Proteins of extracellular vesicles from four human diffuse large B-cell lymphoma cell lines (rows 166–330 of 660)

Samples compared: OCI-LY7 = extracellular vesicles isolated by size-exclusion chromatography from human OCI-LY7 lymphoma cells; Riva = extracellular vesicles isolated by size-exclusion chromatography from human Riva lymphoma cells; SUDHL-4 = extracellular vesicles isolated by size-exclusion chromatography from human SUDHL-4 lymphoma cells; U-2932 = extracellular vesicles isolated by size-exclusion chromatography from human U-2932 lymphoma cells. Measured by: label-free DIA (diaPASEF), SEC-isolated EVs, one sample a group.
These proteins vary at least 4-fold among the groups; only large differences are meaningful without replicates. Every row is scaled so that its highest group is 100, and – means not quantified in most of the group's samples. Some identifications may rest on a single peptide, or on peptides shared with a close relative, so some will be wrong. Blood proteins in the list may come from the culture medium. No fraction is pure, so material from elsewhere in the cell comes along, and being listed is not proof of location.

| Gene | Description | OCI-LY7 | Riva | SUDHL-4 | U-2932 |
| --- | --- | --- | --- | --- | --- |
| CD70 | CD70 antigen | 24 | 40 | – | 100 |
| ECM1 | Extracellular matrix protein 1 | 23 | 62 | 100 | 59 |
| SLC38A2 | Sodium-coupled neutral amino acid symporter 2 | – | 25 | 2 | 100 |
| GAPVD1 | GTPase-activating protein and VPS9 domain-containing protein 1 | 21 | 70 | 30 | 100 |
| FCGBP | IgGFc-binding protein | 6 | 100 | 6 | 2 |
| NWD1 | NACHT domain- and WD repeat-containing protein 1 | 100 | 60 | – | 6 |
| LRRC32 | Transforming growth factor beta activator LRRC32 | 6 | 100 | 18 | 17 |
| CD47 | Leukocyte surface antigen CD47 | 12 | 100 | 15 | 33 |
| PSPH | Phosphoserine phosphatase | 31 | 100 | 23 | 33 |
| CPA4 | Carboxypeptidase A4 | 100 | <1 | 6 | 14 |
| IQGAP2 | Ras GTPase-activating-like protein IQGAP2 | 36 | 100 | 27 | 25 |
| ARPC5 | Actin-related protein 2/3 complex subunit 5 | 34 | 4 | 100 | 33 |
| CNP | 2',3'-cyclic-nucleotide 3'-phosphodiesterase | 7 | 89 | 25 | 100 |
| WARS1 | Tryptophan--tRNA ligase, cytoplasmic | 69 | 20 | 52 | 100 |
| DBI | Acyl-CoA-binding protein | 19 | 5 | 100 | 30 |
| NF2 | Merlin | 23 | 100 | 69 | 34 |
| ANP32E | Acidic leucine-rich nuclear phosphoprotein 32 family member E | 10 | 18 | 13 | 100 |
| SLC16A1 | Monocarboxylate transporter 1 | <1 | – | 100 | <1 |
| PDCD5 | Programmed cell death protein 5 | <1 | – | 9 | 100 |
| ARPC2 | Actin-related protein 2/3 complex subunit 2 | 70 | 18 | 100 | 28 |
| SLC2A3/SLC2A14 | Solute carrier family 2, facilitated glucose transporter member 3 | 50 | 5 | 100 | 51 |
| IRGQ | Immunity-related GTPase family Q protein | 100 | – | 28 | 22 |
| RFC1 | Replication factor C subunit 1 | 100 | 16 | 31 | 10 |
| PPP1R2 | Protein phosphatase inhibitor 2 | 35 | 22 | 11 | 100 |
| VPS4B | Vacuolar protein sorting-associated protein 4B | 5 | 100 | 7 | 98 |
| EPN1 | Epsin-1 | 12 | 100 | 21 | 62 |
| FARP1 | FERM, ARHGEF and pleckstrin domain-containing protein 1 | 11 | 100 | 7 | – |
| ATP5MG | ATP synthase F(0) complex subunit g, mitochondrial | 18 | 84 | 100 | 59 |
| CD19 | B-lymphocyte antigen CD19 | 100 | 17 | 26 | 6 |
| PLSCR3 | Phospholipid scramblase 3 | 20 | 100 | 12 | 39 |
| MYO6 | Unconventional myosin-VI | 35 | <1 | 1 | 100 |
| MYO1G | Unconventional myosin-Ig | 22 | 33 | 29 | 100 |
| RHOA | Transforming protein RhoA | 100 | 14 | 83 | 32 |
| HMCN1 | Hemicentin-1 | 100 | 13 | 48 | 17 |
| LY75 | Lymphocyte antigen 75 | 1 | 29 | 18 | 100 |
| STMN2 | Stathmin-2 | 100 | <1 | 7 | – |
| KRT19 | Keratin, type I cytoskeletal 19 | 47 | 100 | 34 | 24 |
| CTRC | Chymotrypsin-C | 10 | 100 | 76 | 20 |
| RFC4 | Replication factor C subunit 4 | 16 | – | – | 100 |
| HDHD2 | Haloacid dehalogenase-like hydrolase domain-containing protein 2 | 14 | 100 | 72 | 82 |
| TXNRD1 | Thioredoxin reductase 1, cytoplasmic | 24 | 100 | 53 | 98 |
| CAB39 | Calcium-binding protein 39 | 16 | 41 | 47 | 100 |
| RIC8A | Chaperone Ric-8A | 100 | 18 | 56 | 26 |
| IFT25 | Intraflagellar transport protein 25 homolog | 17 | – | 46 | 100 |
| DCBLD2 | Discoidin, CUB and LCCL domain-containing protein 2 | 12 | 62 | – | 100 |
| ZPR1 | Zinc finger protein ZPR1 | <1 | – | 56 | 100 |
| PAFAH1B1 | Platelet-activating factor acetylhydrolase IB subunit beta | 100 | 11 | 33 | 56 |
| CADM1 | Cell adhesion molecule 1 | 83 | 16 | – | 100 |
| ANXA1 | Annexin A1 | 6 | 42 | 100 | 8 |
| GLUD1/GLUD2 | Glutamate dehydrogenase 1, mitochondrial | – | 100 | 43 | 15 |
| EVL | Ena/VASP-like protein | 91 | 9 | 100 | 20 |
| RPS11 | Small ribosomal subunit protein uS17 | 100 | 8 | 39 | 7 |
| SH3BGRL | Adapter SH3BGRL | 17 | 44 | 100 | 51 |
| CDK6 | Cyclin-dependent kinase 6 | 13 | – | 100 | 34 |
| DARS1 | Aspartate--tRNA ligase, cytoplasmic | 100 | 23 | 45 | 8 |
| MYO1E | Unconventional myosin-Ie | 8 | 82 | 50 | 100 |
| DNAJA1 | DnaJ homolog subfamily A member 1 | 44 | 100 | 22 | 59 |
| ROCK1 | Rho-associated protein kinase 1 | 25 | 5 | 100 | 10 |
| PSAT1 | Phosphoserine aminotransferase | 100 | 10 | 17 | 28 |
| MYL6 | Myosin light polypeptide 6 | 24 | 69 | 48 | 100 |
| CKB | Creatine kinase B-type | 14 | 34 | 18 | 100 |
| DDX42 | ATP-dependent RNA helicase DDX42 | 100 | 23 | 15 | 3 |
| TRIM28 | Transcription intermediary factor 1-beta | 18 | 100 | 39 | 36 |
| VPS37B | Vacuolar protein sorting-associated protein 37B | 44 | 100 | 6 | – |
| QSOX1 | Sulfhydryl oxidase 1 | 100 | 14 | 20 | 26 |
| PDIA6 | Protein disulfide-isomerase A6 | 29 | 29 | 21 | 100 |
| DDX18 | ATP-dependent RNA helicase DDX18 | 100 | 19 | 53 | 25 |
| RPL27 | Large ribosomal subunit protein eL27 | 100 | <1 | 26 | 9 |
| LRRC57 | Leucine-rich repeat-containing protein 57 | 22 | – | 53 | 100 |
| CPA3 | Mast cell carboxypeptidase A | 13 | 100 | – | – |
| KYNU | Kynureninase | 5 | 13 | 100 | 11 |
| TSN | Translin | 100 | 22 | 26 | 17 |
| TYK2 | Non-receptor tyrosine-protein kinase TYK2 | 20 | 100 | 41 | 66 |
| SRPRA | Signal recognition particle receptor subunit alpha | 100 | 40 | 21 | 18 |
| RALB | Ras-related protein Ral-B | 16 | 64 | 93 | 100 |
| DAPP1 | Dual adapter for phosphotyrosine and 3-phosphotyrosine and 3-phosphoinositide | 6 | – | – | 100 |
| CCT6A | T-complex protein 1 subunit zeta | 72 | 9 | 100 | 53 |
| UCHL1 | Ubiquitin carboxyl-terminal hydrolase isozyme L1 | 25 | 78 | 8 | 100 |
| TPM3 | Tropomyosin alpha-3 chain | 100 | 2 | 20 | 22 |
| DNPH1 | 5-hydroxymethyl-dUMP N-hydrolase | 33 | 25 | 100 | 17 |
| EIF4E | Eukaryotic translation initiation factor 4E | 100 | 21 | 36 | 63 |
| ADAM10 | Disintegrin and metalloproteinase domain-containing protein 10 | 17 | 100 | 11 | 40 |
| ANXA5 | Annexin A5 | 9 | 37 | 10 | 100 |
| SGTA | Small glutamine-rich tetratricopeptide repeat-containing protein alpha | 22 | 19 | 49 | 100 |
| CLSTN1 | Calsyntenin-1 | 100 | 44 | 29 | 12 |
| VCL | Vinculin | 30 | 100 | 94 | 19 |
| PSME3 | Proteasome activator complex subunit 3 | 100 | 24 | 47 | 50 |
| WAS | Actin nucleation-promoting factor WAS | 31 | 20 | 71 | 100 |
| PGM2 | Phosphopentomutase | 100 | 15 | 18 | 12 |
| LYZ | Lysozyme C | 100 | 65 | 27 | 14 |
| CCT7 | T-complex protein 1 subunit eta | 100 | 14 | 45 | 36 |
| ISYNA1 | Inositol-3-phosphate synthase 1 | 6 | 100 | 6 | 11 |
| CEP55 | Centrosomal protein of 55 kDa | 44 | 100 | 15 | 32 |
| H3C15 | Histone H3.2 | 100 | 3 | – | 2 |
| INPPL1 | Phosphatidylinositol 3,4,5-trisphosphate 5-phosphatase 2 | 10 | 100 | 6 | 9 |
| VPS25 | Vacuolar protein-sorting-associated protein 25 | 4 | 100 | 14 | 13 |
| LMNB1 | Lamin-B1 | 100 | 60 | 38 | 24 |
| GMFG | Glia maturation factor gamma | 15 | 100 | – | – |
| ATP13A3 | Polyamine-transporting ATPase 13A3 | 15 | – | 17 | 100 |
| SFN | 14-3-3 protein sigma | 2 | 100 | 46 | 7 |
| DCN | Decorin | – | – | 100 | 9 |
| H2BC12/H2BC12L/H2BC5/… | Histone H2B type 1-K | 100 | 3 | 72 | 4 |
| TFG | Protein TFG | 9 | 100 | 4 | 33 |
| CD80 | T-lymphocyte activation antigen CD80 | 6 | 19 | – | 100 |
| S100A10 | Protein S100-A10 | – | 18 | 11 | 100 |
| DTX1 | E3 ubiquitin-protein ligase DTX1 | 4 | 19 | 26 | 100 |
| SPARC | SPARC | 100 | 53 | 52 | 22 |
| ALDH16A1 | Aldehyde dehydrogenase family 16 member A1 | 45 | 100 | 18 | 70 |
| ITGA4 | Integrin alpha-4 | 53 | 15 | 100 | 22 |
| STK26 | Serine/threonine-protein kinase 26 | 100 | 9 | 43 | 59 |
| ITGB2 | Integrin beta-2 | 37 | <1 | 100 | 41 |
| SNRPF | Small nuclear ribonucleoprotein F | 50 | 5 | 100 | 99 |
| WDR82 | WD repeat-containing protein 82 | 100 | – | 13 | 38 |
| PBLD | Phenazine biosynthesis-like domain-containing protein | 100 | 28 | 18 | 10 |
| CPOX | Oxygen-dependent coproporphyrinogen-III oxidase, mitochondrial | 18 | – | 100 | 31 |
| PTPRJ | Receptor-type tyrosine-protein phosphatase eta | 9 | 100 | 24 | 42 |
| COPS3 | COP9 signalosome complex subunit 3 | 100 | 28 | 42 | 24 |
| SERPINB6 | Serpin B6 | 12 | 42 | 21 | 100 |
| CPNE3 | Copine-3 | 74 | 23 | 51 | 100 |
| SHC1 | SHC-transforming protein 1 | 4 | 100 | 12 | 11 |
| HNRNPH2 | Heterogeneous nuclear ribonucleoprotein H2 | 12 | – | 100 | 78 |
| IFI35 | Interferon-induced 35 kDa protein | 8 | 8 | – | 100 |
| NID1 | Nidogen-1 | 100 | 45 | 44 | 22 |
| UBA2 | SUMO-activating enzyme subunit 2 | 17 | 100 | 14 | 24 |
| EPB41L2 | Band 4.1-like protein 2 | 88 | 7 | 100 | 33 |
| TCL1A | T-cell leukemia/lymphoma protein 1A | 8 | 100 | – | 10 |
| CBL | E3 ubiquitin-protein ligase CBL | 19 | 100 | 10 | 28 |
| EIF2S2 | Eukaryotic translation initiation factor 2 subunit 2 | 15 | – | 68 | 100 |
| RRAS | Ras-related protein R-Ras | 10 | 12 | 21 | 100 |
| TMED9 | Transmembrane emp24 domain-containing protein 9 | 28 | 36 | 100 | 23 |
| NIBAN3 | Protein Niban 3 | 8 | 100 | 11 | – |
| NCF1 | Neutrophil cytosol factor 1 | 52 | 21 | 100 | 16 |
| PARK7 | Parkinson disease protein 7 | 100 | 73 | 5 | 16 |
| ZDHHC20 | Palmitoyltransferase ZDHHC20 | 4 | 65 | 41 | 100 |
| RPL10 | Large ribosomal subunit protein uL16 | 100 | 8 | 94 | 9 |
| RABL6 | Rab-like protein 6 | 38 | 100 | 11 | 55 |
| GSPT1 | Eukaryotic peptide chain release factor GTP-binding subunit ERF3A | 76 | 12 | 100 | 64 |
| RPS27A | Ubiquitin-ribosomal protein eS31 fusion protein | 19 | 100 | 35 | 12 |
| RPL8 | Large ribosomal subunit protein uL2 | 44 | 13 | 100 | 25 |
| IGFALS | Insulin-like growth factor-binding protein complex acid labile subunit | 100 | 26 | 81 | 13 |
| CKAP4 | Cytoskeleton-associated protein 4 | 11 | 77 | 57 | 100 |
| SPTBN1 | Spectrin beta chain, non-erythrocytic 1 | 100 | 44 | 8 | 91 |
| RIPOR1 | Rho family-interacting cell polarization regulator 1 | – | 100 | 13 | 8 |
| TXN | Thioredoxin | 16 | 31 | 100 | 60 |
| HGD | Homogentisate 1,2-dioxygenase | 100 | – | 31 | 12 |
| ENTPD1 | Ectonucleoside triphosphate diphosphohydrolase 1 | 5 | 100 | – | – |
| H3C1 | Histone H3.1 | 100 | 6 | 78 | 6 |
| FUS | RNA-binding protein FUS | 71 | 12 | 9 | 100 |
| CYTH3/CYTH1/CYTH2/… | Cytohesin-3 | 22 | – | 19 | 100 |
| FKBP1A | Peptidyl-prolyl cis-trans isomerase FKBP1A | 100 | 18 | 48 | 23 |
| HLA-A | HLA class I histocompatibility antigen, A alpha chain | 26 | 4 | 7 | 100 |
| EIF5A | Eukaryotic translation initiation factor 5A-1 | 73 | 14 | 75 | 100 |
| S100A13 | Protein S100-A13 | – | 100 | 15 | 6 |
| ERAP1 | Endoplasmic reticulum aminopeptidase 1 | 12 | 61 | 41 | 100 |
| RPLP1 | Large ribosomal subunit protein P1 | 100 | 33 | 82 | 15 |
| DDX19A | ATP-dependent RNA helicase DDX19A | 53 | 4 | 5 | 100 |
| MYL6B | Myosin light chain 6B | 100 | <1 | <1 | 19 |
| PFKM | ATP-dependent 6-phosphofructokinase, muscle type | 69 | 24 | 100 | 77 |
| RPL23 | Large ribosomal subunit protein uL14 | 100 | – | 21 | 3 |
| SIT1 | Signaling threshold-regulating transmembrane adapter 1 | 100 | 58 | 42 | 19 |
| CA8 | Carbonic anhydrase-related protein | 100 | – | – | 16 |
| HPCAL1 | Hippocalcin-like protein 1 | – | 100 | 6 | 90 |
| CFH | Complement factor H | 100 | 76 | 29 | 18 |
| EML2 | Echinoderm microtubule-associated protein-like 2 | 26 | 39 | 20 | 100 |
| NEO1 | Neogenin | 22 | 85 | 26 | 100 |